== Pseudomonas putida KT2440 whole-cell proteome after PQQ exposure at culture start and in stationary phase (1 to 127 of 1017) ==

Pyrroloquinoline quinone (PQQ) is a redox cofactor of periplasmic alcohol and sugar dehydrogenases in many proteobacteria. Pseudomonas putida KT2440 makes its own PQQ. Here, whole-cell proteomes were compared after cultures were given DMSO vehicle, 0.5 µM or 50 µM PQQ either at the start of growth or in stationary phase. Among its proposed roles beyond catalysis, PQQ has been suggested to act as an antioxidant and a stress mediator.

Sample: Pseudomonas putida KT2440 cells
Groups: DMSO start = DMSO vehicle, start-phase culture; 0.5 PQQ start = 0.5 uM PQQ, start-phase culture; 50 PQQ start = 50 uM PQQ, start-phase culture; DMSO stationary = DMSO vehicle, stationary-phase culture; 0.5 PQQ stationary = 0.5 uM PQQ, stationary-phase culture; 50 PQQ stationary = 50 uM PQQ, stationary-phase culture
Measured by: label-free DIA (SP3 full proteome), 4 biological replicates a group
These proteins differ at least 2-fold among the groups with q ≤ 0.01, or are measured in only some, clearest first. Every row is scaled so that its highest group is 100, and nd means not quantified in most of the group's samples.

Cytochrome bo(3) ubiquinol oxidase subunit 1 (cyoB) [Q88PN6]	DMSO start = 71, 0.5 PQQ start = 100, 50 PQQ start = 99, DMSO stationary = 1, 0.5 PQQ stationary = 1, 50 PQQ stationary = 2
Methyltransferase domain-containing protein (PP_3777) [Q88GE7]	DMSO start = 20, 0.5 PQQ start = 65, 50 PQQ start = 100, DMSO stationary = 1, 0.5 PQQ stationary = 1, 50 PQQ stationary = 2
Sugar ABC transporter, periplasmic sugar-binding protein (PP_2264) [Q88KM6]	DMSO start = 4, 0.5 PQQ start = 2, 50 PQQ start = 2, DMSO stationary = 92, 0.5 PQQ stationary = 98, 50 PQQ stationary = 100
Coproporphyrinogen-III oxidase (hemN) [Q88F35]	DMSO start = 49, 0.5 PQQ start = 78, 50 PQQ start = 100, DMSO stationary = 5, 0.5 PQQ stationary = 4, 50 PQQ stationary = 4
Oxygen-independent Coproporphyrinogen III oxidase family protein (PP_3781) [Q88GE3]	DMSO start = 31, 0.5 PQQ start = 66, 50 PQQ start = 100, DMSO stationary = 3, 0.5 PQQ stationary = 3, 50 PQQ stationary = 4
Syringomycin biosynthesis enzyme 2 (syrB) [Q88GE1]	DMSO start = 31, 0.5 PQQ start = 91, 50 PQQ start = 100, DMSO stationary = 2, 0.5 PQQ stationary = 3, 50 PQQ stationary = 4
Aminotransferase (aspC) [Q88GD8]	DMSO start = 55, 0.5 PQQ start = 83, 50 PQQ start = 100, DMSO stationary = 4, 0.5 PQQ stationary = 4, 50 PQQ stationary = 4
Glutamate dehydrogenase (gdhA) [Q88Q23]	DMSO start = 39, 0.5 PQQ start = 86, 50 PQQ start = 100, DMSO stationary = 5, 0.5 PQQ stationary = 4, 50 PQQ stationary = 4
Oxidoreductase (Nitroreductase family) (PP_4588) [Q88E78]	DMSO start = 99, 0.5 PQQ start = 100, 50 PQQ start = 100, DMSO stationary = 5, 0.5 PQQ stationary = 5, 50 PQQ stationary = 5
Non-ribosomal peptide synthetase (PP_3788) [Q88GD6]	DMSO start = 15, 0.5 PQQ start = 56, 50 PQQ start = 100, DMSO stationary = 4, 0.5 PQQ stationary = 4, 50 PQQ stationary = 5
Transcriptional regulator, LysR family (PP_3779) [Q88GE5]	DMSO start = 55, 0.5 PQQ start = 100, 50 PQQ start = 96, DMSO stationary = 5, 0.5 PQQ stationary = 5, 50 PQQ stationary = 6
Peptidase (ydcP) [Q88H64]	DMSO start = 61, 0.5 PQQ start = 77, 50 PQQ start = 100, DMSO stationary = 4, 0.5 PQQ stationary = 4, 50 PQQ stationary = 4
Phosphomethylpyrimidine synthase (thiC) [Q88DA5]	DMSO start = 56, 0.5 PQQ start = 77, 50 PQQ start = 100, DMSO stationary = 7, 0.5 PQQ stationary = 7, 50 PQQ stationary = 8
Xenobiotic reductase B (xenB) [Q88PD0]	DMSO start = 34, 0.5 PQQ start = 59, 50 PQQ start = 100, DMSO stationary = 6, 0.5 PQQ stationary = 5, 50 PQQ stationary = 5
2-oxoisovalerate dehydrogenase subunit alpha (bkdAA) [Q88EQ2]	DMSO start = 68, 0.5 PQQ start = 11, 50 PQQ start = 7, DMSO stationary = 94, 0.5 PQQ stationary = 100, 50 PQQ stationary = 96
YbaK/aminoacyl-tRNA synthetase-associated domain-containing protein (PP_0201) [Q88RD1]	DMSO start = 6, 0.5 PQQ start = 12, 50 PQQ start = 6, DMSO stationary = 100, 0.5 PQQ stationary = 97, 50 PQQ stationary = 97
Metabolite MFS transporter, MHS family (PP_2569) [Q88JS8]	DMSO start = 14, 0.5 PQQ start = 9, 50 PQQ start = 10, DMSO stationary = 91, 0.5 PQQ stationary = 94, 50 PQQ stationary = 100
Benzoate 1,2-dioxygenase subunit alpha (benA) [Q88I40]	DMSO start = 100, 0.5 PQQ start = 52, 50 PQQ start = 58, DMSO stationary = 6, 0.5 PQQ stationary = 6, 50 PQQ stationary = 6
p-47-related protein (PP_2007) [Q88LC8]	DMSO start = 13, 0.5 PQQ start = 13, 50 PQQ start = 7, DMSO stationary = 100, 0.5 PQQ stationary = 94, 50 PQQ stationary = 93
Uncharacterized protein (PP_5516) [A0A140FW71]	DMSO start = 39, 0.5 PQQ start = 72, 50 PQQ start = 100, DMSO stationary = nd, 0.5 PQQ stationary = 1, 50 PQQ stationary = nd
Uncharacterized protein (PP_2875) [Q88IX4]	DMSO start = 14, 0.5 PQQ start = 4, 50 PQQ start = 5, DMSO stationary = 100, 0.5 PQQ stationary = 92, 50 PQQ stationary = 80
Polyamine ABC transporter, periplasmic polyamine-binding protein (PP_3814) [Q88GB0]	DMSO start = 26, 0.5 PQQ start = 12, 50 PQQ start = 9, DMSO stationary = 93, 0.5 PQQ stationary = 100, 50 PQQ stationary = 100
Methylmalonate-semialdehyde dehydrogenase (mmsA-II) [Q88E01]	DMSO start = 63, 0.5 PQQ start = 10, 50 PQQ start = 8, DMSO stationary = 100, 0.5 PQQ stationary = 94, 50 PQQ stationary = 86
Endoribonuclease L-PSP (PP_3784) [Q88GE0]	DMSO start = 51, 0.5 PQQ start = 100, 50 PQQ start = 90, DMSO stationary = 11, 0.5 PQQ stationary = 9, 50 PQQ stationary = 10
DUF6602 domain-containing protein (PP_3707) [Q88GL4]	DMSO start = 44, 0.5 PQQ start = 100, 50 PQQ start = 86, DMSO stationary = 5, 0.5 PQQ stationary = 6, 50 PQQ stationary = 7
Uncharacterized protein (PP_5488) [A0A140FW42]	DMSO start = 33, 0.5 PQQ start = 60, 50 PQQ start = 100, DMSO stationary = 4, 0.5 PQQ stationary = 4, 50 PQQ stationary = 5
Homogentisate 1,2-dioxygenase (hmgA) [Q88E47]	DMSO start = 100, 0.5 PQQ start = 13, 50 PQQ start = 10, DMSO stationary = 67, 0.5 PQQ stationary = 63, 50 PQQ stationary = 63
Glycine dehydrogenase (decarboxylating) 1 (gcvP1) [Q88P65]	DMSO start = 64, 0.5 PQQ start = 84, 50 PQQ start = 100, DMSO stationary = 14, 0.5 PQQ stationary = 12, 50 PQQ stationary = 12
Glycerol metabolism activator (agmR) [Q88JI4]	DMSO start = 15, 0.5 PQQ start = 7, 50 PQQ start = 9, DMSO stationary = 100, 0.5 PQQ stationary = 67, 50 PQQ stationary = 62
Uncharacterized protein (PP_5495) [A0A140FW50]	DMSO start = 50, 0.5 PQQ start = 89, 50 PQQ start = 100, DMSO stationary = 12, 0.5 PQQ stationary = 11, 50 PQQ stationary = 12
Tricarboxylate transport protein TctC (PP_1418) [Q88N00]	DMSO start = 38, 0.5 PQQ start = 9, 50 PQQ start = 5, DMSO stationary = 74, 0.5 PQQ stationary = 84, 50 PQQ stationary = 100
Glycogen synthase (glgA) [Q88FN9]	DMSO start = 45, 0.5 PQQ start = 100, 50 PQQ start = 97, DMSO stationary = 13, 0.5 PQQ stationary = 13, 50 PQQ stationary = 15
Carrier domain-containing protein (PP_3782) [Q88GE2]	DMSO start = 42, 0.5 PQQ start = 49, 50 PQQ start = 100, DMSO stationary = 5, 0.5 PQQ stationary = nd, 50 PQQ stationary = 3
NAD(P)H quinone oxidoreductase (PP_3720) [Q88GK1]	DMSO start = 54, 0.5 PQQ start = 100, 50 PQQ start = 83, DMSO stationary = 10, 0.5 PQQ stationary = 9, 50 PQQ stationary = 9
47 kDa protein (PP_5361) [Q88C22]	DMSO start = 29, 0.5 PQQ start = 50, 50 PQQ start = 100, DMSO stationary = 9, 0.5 PQQ stationary = 8, 50 PQQ stationary = 9
Cytochrome C (PP_1659) [Q88MB5]	DMSO start = 20, 0.5 PQQ start = 20, 50 PQQ start = 11, DMSO stationary = 100, 0.5 PQQ stationary = 100, 50 PQQ stationary = 98
Glycosyl transferase, group 2 family protein (PP_1792) [Q88LY4]	DMSO start = 38, 0.5 PQQ start = 72, 50 PQQ start = 100, DMSO stationary = nd, 0.5 PQQ stationary = 5, 50 PQQ stationary = 4
SnoaL-like domain-containing protein (PP_4556) [Q88EB0]	DMSO start = 35, 0.5 PQQ start = 11, 50 PQQ start = 20, DMSO stationary = 92, 0.5 PQQ stationary = 97, 50 PQQ stationary = 100
dTDP-4-dehydrorhamnose 3,5-epimerase (rfbC) [Q88LZ4]	DMSO start = 16, 0.5 PQQ start = 31, 50 PQQ start = 100, DMSO stationary = 6, 0.5 PQQ stationary = 7, 50 PQQ stationary = 7
2-ketogluconokinase (kguK) [Q88HH9]	DMSO start = 100, 0.5 PQQ start = 27, 50 PQQ start = 25, DMSO stationary = 8, 0.5 PQQ stationary = 9, 50 PQQ stationary = 8
Sodium/alanine symporter (PP_0496) [Q88QJ5]	DMSO start = 47, 0.5 PQQ start = 100, 50 PQQ start = 76, DMSO stationary = 7, 0.5 PQQ stationary = 10, 50 PQQ stationary = 10
4-hydroxyphenylpyruvate dioxygenase (hpd) [Q88HC7]	DMSO start = 100, 0.5 PQQ start = 15, 50 PQQ start = 15, DMSO stationary = 61, 0.5 PQQ stationary = 60, 50 PQQ stationary = 59
Glyoxalase family protein (PP_3444) [Q88HB6]	DMSO start = 22, 0.5 PQQ start = 10, 50 PQQ start = 10, DMSO stationary = 92, 0.5 PQQ stationary = 92, 50 PQQ stationary = 100
NADH-dependent flavin oxidoreductase, Oye family (PP_2486) [Q88K07]	DMSO start = 17, 0.5 PQQ start = 55, 50 PQQ start = 100, DMSO stationary = 10, 0.5 PQQ stationary = 10, 50 PQQ stationary = 10
Hemerythrin-like domain-containing protein (PP_0536) [Q88QF8]	DMSO start = 33, 0.5 PQQ start = 23, 50 PQQ start = 15, DMSO stationary = 100, 0.5 PQQ stationary = 93, 50 PQQ stationary = 97
Isocitrate dehydrogenase (idh) [Q88FS1]	DMSO start = 60, 0.5 PQQ start = 92, 50 PQQ start = 100, DMSO stationary = 21, 0.5 PQQ stationary = 18, 50 PQQ stationary = 20
Amino-acid ABC transporter-binding protein YhdW (yhdW) [Q88NB5]	DMSO start = 57, 0.5 PQQ start = 25, 50 PQQ start = 14, DMSO stationary = 94, 0.5 PQQ stationary = 100, 50 PQQ stationary = 94
Lipoprotein (PP_1204) [Q88NK3]	DMSO start = 49, 0.5 PQQ start = 79, 50 PQQ start = 100, DMSO stationary = 12, 0.5 PQQ stationary = 13, 50 PQQ stationary = 14
DUF2950 domain-containing protein (PP_3517) [Q88H48]	DMSO start = 35, 0.5 PQQ start = 20, 50 PQQ start = 13, DMSO stationary = 97, 0.5 PQQ stationary = 99, 50 PQQ stationary = 100
Polyamine ABC transporter, periplasmic polyamine-binding protein (ydcS) [Q88MT2]	DMSO start = 33, 0.5 PQQ start = 19, 50 PQQ start = 17, DMSO stationary = 92, 0.5 PQQ stationary = 100, 50 PQQ stationary = 97
TULIP family P47-like protein (PP_2006) [Q88LC9]	DMSO start = 13, 0.5 PQQ start = 16, 50 PQQ start = 11, DMSO stationary = 96, 0.5 PQQ stationary = 97, 50 PQQ stationary = 100
Alkyl hydroperoxide reductase subunit F (ahpF) [P0A155]	DMSO start = 59, 0.5 PQQ start = 80, 50 PQQ start = 100, DMSO stationary = 14, 0.5 PQQ stationary = 12, 50 PQQ stationary = 11
Uncharacterized protein (PP_3767) [Q88GF7]	DMSO start = 9, 0.5 PQQ start = 10, 50 PQQ start = 10, DMSO stationary = 85, 0.5 PQQ stationary = 90, 50 PQQ stationary = 100
Acetyltransferase, GNAT family (PP_4018) [Q88FR5]	DMSO start = 26, 0.5 PQQ start = 56, 50 PQQ start = 100, DMSO stationary = 10, 0.5 PQQ stationary = 9, 50 PQQ stationary = 9
Phenylalanine-4-hydroxylase (phhA) [Q88EH3]	DMSO start = 100, 0.5 PQQ start = 14, 50 PQQ start = 9, DMSO stationary = 26, 0.5 PQQ stationary = 24, 50 PQQ stationary = 24
YMGG-like Gly-zipper domain-containing protein (PP_2575) [Q88JS3]	DMSO start = 29, 0.5 PQQ start = 16, 50 PQQ start = 7, DMSO stationary = 100, 0.5 PQQ stationary = 83, 50 PQQ stationary = 84
Beta-ketoacyl-[acyl-carrier-protein] synthase III N-terminal domain-containing protein (PP_3787) [Q88GD7]	DMSO start = 58, 0.5 PQQ start = 77, 50 PQQ start = 100, DMSO stationary = 20, 0.5 PQQ stationary = 18, 50 PQQ stationary = 19
Universal stress protein family (PP_3156) [Q88I45]	DMSO start = 30, 0.5 PQQ start = 19, 50 PQQ start = 13, DMSO stationary = 100, 0.5 PQQ stationary = 95, 50 PQQ stationary = 91
Pyrroloquinoline quinone biosynthesis protein PqqE (PP_0367) [Q88QW7]	DMSO start = 25, 0.5 PQQ start = 8, 50 PQQ start = 7, DMSO stationary = 74, 0.5 PQQ stationary = 100, 50 PQQ stationary = 84
3-oxoadipate CoA-transferase (atoA) [Q88I79]	DMSO start = 100, 0.5 PQQ start = 16, 50 PQQ start = 16, DMSO stationary = 97, 0.5 PQQ stationary = 90, 50 PQQ stationary = 88
3-oxoadipate CoA-transferase (atoB) [Q88I78]	DMSO start = 92, 0.5 PQQ start = 19, 50 PQQ start = 16, DMSO stationary = 100, 0.5 PQQ stationary = 96, 50 PQQ stationary = 92
Acetylpolyamine aminohydrolase (aphA) [Q88C43]	DMSO start = 45, 0.5 PQQ start = 18, 50 PQQ start = 12, DMSO stationary = 82, 0.5 PQQ stationary = 100, 50 PQQ stationary = 98
Aldolase/synthase (PP_1791) [Q88LY5]	DMSO start = 57, 0.5 PQQ start = 75, 50 PQQ start = 100, DMSO stationary = 20, 0.5 PQQ stationary = 17, 50 PQQ stationary = 18
Abasic site processing protein (PP_2941) [Q88IQ8]	DMSO start = 45, 0.5 PQQ start = 28, 50 PQQ start = 11, DMSO stationary = 97, 0.5 PQQ stationary = 100, 50 PQQ stationary = 98
Propionyl-CoA:succinate CoA transferase (scpC) [Q88RH5]	DMSO start = 23, 0.5 PQQ start = 100, 50 PQQ start = 91, DMSO stationary = 9, 0.5 PQQ stationary = nd, 50 PQQ stationary = 8
Branched-chain alpha-keto acid dehydrogenase complex, beta subunit (bkdAB) [Q88EQ1]	DMSO start = 100, 0.5 PQQ start = 27, 50 PQQ start = 15, DMSO stationary = 93, 0.5 PQQ stationary = 98, 50 PQQ stationary = 95
Benzoate 1,2-dioxygenase electron transfer component (benC) [Q88I38]	DMSO start = 100, 0.5 PQQ start = 14, 50 PQQ start = 22, DMSO stationary = 10, 0.5 PQQ stationary = 11, 50 PQQ stationary = 11
C4-dicarboxylate ABC transporter (PP_3954) [Q88FX3]	DMSO start = 37, 0.5 PQQ start = 23, 50 PQQ start = 11, DMSO stationary = 91, 0.5 PQQ stationary = 97, 50 PQQ stationary = 100
Sorbitol dehydrogenase (PP_1660) [Q88MB4]	DMSO start = 17, 0.5 PQQ start = 10, 50 PQQ start = 14, DMSO stationary = 80, 0.5 PQQ stationary = 100, 50 PQQ stationary = 71
Choline / betaine / carnitine ABC transporter-substrate binding protein BetX (betX) [Q88M34]	DMSO start = 54, 0.5 PQQ start = 18, 50 PQQ start = 12, DMSO stationary = 100, 0.5 PQQ stationary = 99, 50 PQQ stationary = 98
catechol 1,2-dioxygenase (catA-II) [Q88I35]	DMSO start = 100, 0.5 PQQ start = 36, 50 PQQ start = 60, DMSO stationary = 11, 0.5 PQQ stationary = 13, 50 PQQ stationary = 12
Response regulator (PP_0563) [Q88QD1]	DMSO start = 23, 0.5 PQQ start = 71, 50 PQQ start = 100, DMSO stationary = 6, 0.5 PQQ stationary = nd, 50 PQQ stationary = 7
Ribonucleoside-diphosphate reductase subunit beta (nrdB) [Q88NN0]	DMSO start = 57, 0.5 PQQ start = 88, 50 PQQ start = 100, DMSO stationary = 21, 0.5 PQQ stationary = 20, 50 PQQ stationary = 23
Aminoglycoside phosphotransferase (PP_2791) [Q88J58]	DMSO start = 100, 0.5 PQQ start = 12, 50 PQQ start = 12, DMSO stationary = 51, 0.5 PQQ stationary = 47, 50 PQQ stationary = 46
Acetoin:2,6-dichlorophenolindophenol oxidoreductase subunit beta (acoB) [Q88QE0]	DMSO start = 93, 0.5 PQQ start = 13, 50 PQQ start = 10, DMSO stationary = 92, 0.5 PQQ stationary = 92, 50 PQQ stationary = 100
Hydratase/decarboxylase (PP_2652) [Q88JJ7]	DMSO start = 45, 0.5 PQQ start = 58, 50 PQQ start = 100, DMSO stationary = 15, 0.5 PQQ stationary = 12, 50 PQQ stationary = 13
DUF2493 domain-containing protein (PP_2646) [Q88JK3]	DMSO start = 100, 0.5 PQQ start = 32, 50 PQQ start = 24, DMSO stationary = 8, 0.5 PQQ stationary = 7, 50 PQQ stationary = 11
Nickel import ATP-binding protein NikD (nikD) [Q88HL1]	DMSO start = 43, 0.5 PQQ start = 52, 50 PQQ start = 100, DMSO stationary = 17, 0.5 PQQ stationary = 14, 50 PQQ stationary = 13
Transcriptional regulator of methionine metabolism (sahR) [Q88D61]	DMSO start = 47, 0.5 PQQ start = 83, 50 PQQ start = 100, DMSO stationary = 18, 0.5 PQQ stationary = 17, 50 PQQ stationary = 20
Polyamine ABC transporter, periplasmic polyamine-binding protein (PP_0412) [Q88QS6]	DMSO start = 66, 0.5 PQQ start = 30, 50 PQQ start = 12, DMSO stationary = 91, 0.5 PQQ stationary = 100, 50 PQQ stationary = 100
Cell division protein FtsZ (ftsZ) [Q59692]	DMSO start = 78, 0.5 PQQ start = 100, 50 PQQ start = 100, DMSO stationary = 22, 0.5 PQQ stationary = 22, 50 PQQ stationary = 24
Probable malate dehydrogenase (mdh) [Q88Q44]	DMSO start = 44, 0.5 PQQ start = 29, 50 PQQ start = 18, DMSO stationary = 100, 0.5 PQQ stationary = 98, 50 PQQ stationary = 96
Alkansulfonate monooxygenase (PP_3219) [Q88HY4]	DMSO start = 44, 0.5 PQQ start = 78, 50 PQQ start = 100, DMSO stationary = 11, 0.5 PQQ stationary = 10, 50 PQQ stationary = 13
Benzoate 1,2-dioxygenase subunit beta (benB) [Q88I39]	DMSO start = 100, 0.5 PQQ start = 49, 50 PQQ start = 92, DMSO stationary = 18, 0.5 PQQ stationary = 15, 50 PQQ stationary = 14
Lipoprotein (PP_3008) [Q88IJ1]	DMSO start = 56, 0.5 PQQ start = 21, 50 PQQ start = 8, DMSO stationary = 100, 0.5 PQQ stationary = 73, 50 PQQ stationary = 58
Uncharacterized protein (PP_2381) [Q88KA9]	DMSO start = 16, 0.5 PQQ start = 14, 50 PQQ start = 19, DMSO stationary = 99, 0.5 PQQ stationary = 100, 50 PQQ stationary = 74
Lipoyl synthase (lipA) [Q88DM5]	DMSO start = 69, 0.5 PQQ start = 90, 50 PQQ start = 100, DMSO stationary = 22, 0.5 PQQ stationary = 23, 50 PQQ stationary = 23
Uncharacterized protein (PP_5596) [A0A140FWE4]	DMSO start = 49, 0.5 PQQ start = 94, 50 PQQ start = 100, DMSO stationary = 16, 0.5 PQQ stationary = 22, 50 PQQ stationary = 24
Putrescine-binding periplasmic protein (potF-IV) [Q88C42]	DMSO start = 51, 0.5 PQQ start = 24, 50 PQQ start = 21, DMSO stationary = 94, 0.5 PQQ stationary = 100, 50 PQQ stationary = 97
Cytochrome c oxidase subunit 2 (PP_0103) [Q88RM6]	DMSO start = 26, 0.5 PQQ start = 19, 50 PQQ start = 20, DMSO stationary = 92, 0.5 PQQ stationary = 100, 50 PQQ stationary = 99
UDP-N-acetylglucosamine-2-epimerase (rffE) [Q88LW6]	DMSO start = 25, 0.5 PQQ start = 19, 50 PQQ start = 22, DMSO stationary = 97, 0.5 PQQ stationary = 96, 50 PQQ stationary = 100
Dihydrolipoamide acetyltransferase component of pyruvate dehydrogenase complex (bkdB) [Q88EQ0]	DMSO start = 79, 0.5 PQQ start = 24, 50 PQQ start = 19, DMSO stationary = 95, 0.5 PQQ stationary = 100, 50 PQQ stationary = 94
Biopolymer transport protein ExbD (exbD) [Q88C76]	DMSO start = 61, 0.5 PQQ start = 81, 50 PQQ start = 100, DMSO stationary = 18, 0.5 PQQ stationary = 16, 50 PQQ stationary = 18
Lipoprotein (PP_5319) [Q88C64]	DMSO start = 49, 0.5 PQQ start = 17, 50 PQQ start = 14, DMSO stationary = 100, 0.5 PQQ stationary = 86, 50 PQQ stationary = 73
Phage protein (PP_5451) [A0A140FW01]	DMSO start = 35, 0.5 PQQ start = 27, 50 PQQ start = 14, DMSO stationary = 100, 0.5 PQQ stationary = 98, 50 PQQ stationary = 88
6,7-dihydropteridine reductase (nfnB) [Q88K59]	DMSO start = 33, 0.5 PQQ start = 66, 50 PQQ start = 100, DMSO stationary = 9, 0.5 PQQ stationary = 15, 50 PQQ stationary = 14
Sigma factor AlgU negative regulatory protein (mucA) [Q88MZ0]	DMSO start = 61, 0.5 PQQ start = 14, 50 PQQ start = 11, DMSO stationary = 89, 0.5 PQQ stationary = 100, 50 PQQ stationary = 83
Dipeptide ABC transporter-periplasmic binding protein (dppA-II) [Q88PG6]	DMSO start = 65, 0.5 PQQ start = 100, 50 PQQ start = 91, DMSO stationary = 23, 0.5 PQQ stationary = 24, 50 PQQ stationary = 23
Acyl-CoA dehydrogenase family protein (PP_2793) [Q88J56]	DMSO start = 100, 0.5 PQQ start = 16, 50 PQQ start = 14, DMSO stationary = 39, 0.5 PQQ stationary = 39, 50 PQQ stationary = 37
DUF4194 domain-containing protein (PP_5622) [A0A140FWH4]	DMSO start = 21, 0.5 PQQ start = nd, 50 PQQ start = 16, DMSO stationary = 97, 0.5 PQQ stationary = 97, 50 PQQ stationary = 100
Urea ABC transporter (urtB) [Q88DI3]	DMSO start = 61, 0.5 PQQ start = 24, 50 PQQ start = 13, DMSO stationary = 95, 0.5 PQQ stationary = 100, 50 PQQ stationary = 92
GNAT family acetyltransferase (PP_1749) [Q88M26]	DMSO start = 40, 0.5 PQQ start = 89, 50 PQQ start = 100, DMSO stationary = 17, 0.5 PQQ stationary = 23, 50 PQQ stationary = 18
Efflux transporter RND family, MFP subunit (PP_3425) [Q88HD5]	DMSO start = 63, 0.5 PQQ start = 75, 50 PQQ start = 100, DMSO stationary = 22, 0.5 PQQ stationary = 20, 50 PQQ stationary = 23
PepSY domain-containing protein (PP_2345) [Q88KE5]	DMSO start = 61, 0.5 PQQ start = 28, 50 PQQ start = 10, DMSO stationary = 100, 0.5 PQQ stationary = 89, 50 PQQ stationary = 80
3-hydroxyisobutyrate dehydrogenase (mmsB) [Q88E02]	DMSO start = 73, 0.5 PQQ start = 21, 50 PQQ start = 21, DMSO stationary = 100, 0.5 PQQ stationary = 95, 50 PQQ stationary = 86
ABC transporter ATP-binding subunit (yehX) [Q88PI2]	DMSO start = 60, 0.5 PQQ start = 77, 50 PQQ start = 100, DMSO stationary = 13, 0.5 PQQ stationary = 11, 50 PQQ stationary = 12
Asparagine synthetase (asnB) [Q88M25]	DMSO start = 52, 0.5 PQQ start = 100, 50 PQQ start = 66, DMSO stationary = 19, 0.5 PQQ stationary = 24, 50 PQQ stationary = 22
OmpA family protein (PP_1128) [Q88NS6]	DMSO start = 39, 0.5 PQQ start = 57, 50 PQQ start = 100, DMSO stationary = 21, 0.5 PQQ stationary = 23, 50 PQQ stationary = 21
Amino acid ABC transporter, periplasmic amino acid-binding protein (PP_4428) [Q88EM6]	DMSO start = 60, 0.5 PQQ start = 32, 50 PQQ start = 18, DMSO stationary = 91, 0.5 PQQ stationary = 100, 50 PQQ stationary = 96
Type VI secretion system baseplate subunit TssF (PP_3097) [Q88IA2]	DMSO start = 59, 0.5 PQQ start = 94, 50 PQQ start = 100, DMSO stationary = 24, 0.5 PQQ stationary = 20, 50 PQQ stationary = 24
Dehydrogenase subunit (PP_1661) [Q88MB3]	DMSO start = 31, 0.5 PQQ start = 26, 50 PQQ start = 19, DMSO stationary = 95, 0.5 PQQ stationary = 99, 50 PQQ stationary = 100
Cation transporter (PP_0683) [Q88Q15]	DMSO start = 28, 0.5 PQQ start = 8, 50 PQQ start = nd, DMSO stationary = 84, 0.5 PQQ stationary = 100, 50 PQQ stationary = 100
Dyp-type peroxidase family protein (PP_3248) [Q88HV5]	DMSO start = 49, 0.5 PQQ start = 70, 50 PQQ start = 100, DMSO stationary = 23, 0.5 PQQ stationary = 21, 50 PQQ stationary = 21
OmpA family protein (PP_4669) [Q88DZ9]	DMSO start = 71, 0.5 PQQ start = 100, 50 PQQ start = 96, DMSO stationary = 27, 0.5 PQQ stationary = 28, 50 PQQ stationary = 28
Stress-induced protein (PP_5593) [A0A140FWE1]	DMSO start = 40, 0.5 PQQ start = 45, 50 PQQ start = 5, DMSO stationary = 53, 0.5 PQQ stationary = 92, 50 PQQ stationary = 100
Urea ABC transporter, periplasmic protein (urtA) [Q88DI4]	DMSO start = 68, 0.5 PQQ start = 21, 50 PQQ start = 17, DMSO stationary = 89, 0.5 PQQ stationary = 100, 50 PQQ stationary = 89
Pterin-4-alpha-carbinolamine dehydratase (phhB) [Q88EH2]	DMSO start = 100, 0.5 PQQ start = 30, 50 PQQ start = 21, DMSO stationary = 76, 0.5 PQQ stationary = 79, 50 PQQ stationary = 78
Propionyl-CoA synthetase (prpE) [Q88KD9]	DMSO start = 54, 0.5 PQQ start = 22, 50 PQQ start = 20, DMSO stationary = 100, 0.5 PQQ stationary = 98, 50 PQQ stationary = 96
DUF1329 domain-containing protein (PP_0766) [Q88PT2]	DMSO start = 60, 0.5 PQQ start = 40, 50 PQQ start = 22, DMSO stationary = 97, 0.5 PQQ stationary = 100, 50 PQQ stationary = 97
Probable malate:quinone oxidoreductase 3 (mqo3) [Q88IS4]	DMSO start = 48, 0.5 PQQ start = 40, 50 PQQ start = 25, DMSO stationary = 96, 0.5 PQQ stationary = 100, 50 PQQ stationary = 99
Membrane protease family, stomatin (qmcA) [Q88RD3]	DMSO start = 43, 0.5 PQQ start = 36, 50 PQQ start = 20, DMSO stationary = 95, 0.5 PQQ stationary = 100, 50 PQQ stationary = 98
Gp5/Type VI secretion system Vgr protein OB-fold domain-containing protein (PP_3106) [Q88I93]	DMSO start = 63, 0.5 PQQ start = 90, 50 PQQ start = 100, DMSO stationary = 28, 0.5 PQQ stationary = 29, 50 PQQ stationary = 30
Aldolase (PP_2037) [Q88L98]	DMSO start = 52, 0.5 PQQ start = 70, 50 PQQ start = 100, DMSO stationary = 23, 0.5 PQQ stationary = 22, 50 PQQ stationary = 21
Metal-binding protein (PP_5732) [A0A140FWT6]	DMSO start = 88, 0.5 PQQ start = 40, 50 PQQ start = 14, DMSO stationary = 100, 0.5 PQQ stationary = 96, 50 PQQ stationary = 82
Phosphate-binding protein (PP_5329) [Q88C54]	DMSO start = 65, 0.5 PQQ start = 26, 50 PQQ start = 16, DMSO stationary = 94, 0.5 PQQ stationary = 94, 50 PQQ stationary = 100
Multidrug efflux MFS membrane fusion protein (PP_1272) [Q88NE0]	DMSO start = 63, 0.5 PQQ start = 72, 50 PQQ start = 100, DMSO stationary = 23, 0.5 PQQ stationary = 20, 50 PQQ stationary = 22
BNR domain protein (PP_2018) [Q88LB7]	DMSO start = 51, 0.5 PQQ start = 35, 50 PQQ start = 27, DMSO stationary = 98, 0.5 PQQ stationary = 100, 50 PQQ stationary = 100

In cultures dosed at the start, several products of the neighbouring genes PP_3777 to PP_3789 rise with PQQ dose. These include a methyltransferase, an oxygen-independent coproporphyrinogen III oxidase-family protein, a LysR-family regulator, a non-ribosomal peptide synthetase and an efflux transporter, and they are joined by hemN and syrB. Cytochrome bo3 oxidase subunits cyoB and cyoA sit far higher in start-dosed than in stationary-phase cultures, while branched-chain catabolism enzymes such as bkdAA and mmsA-II are highest in stationary phase.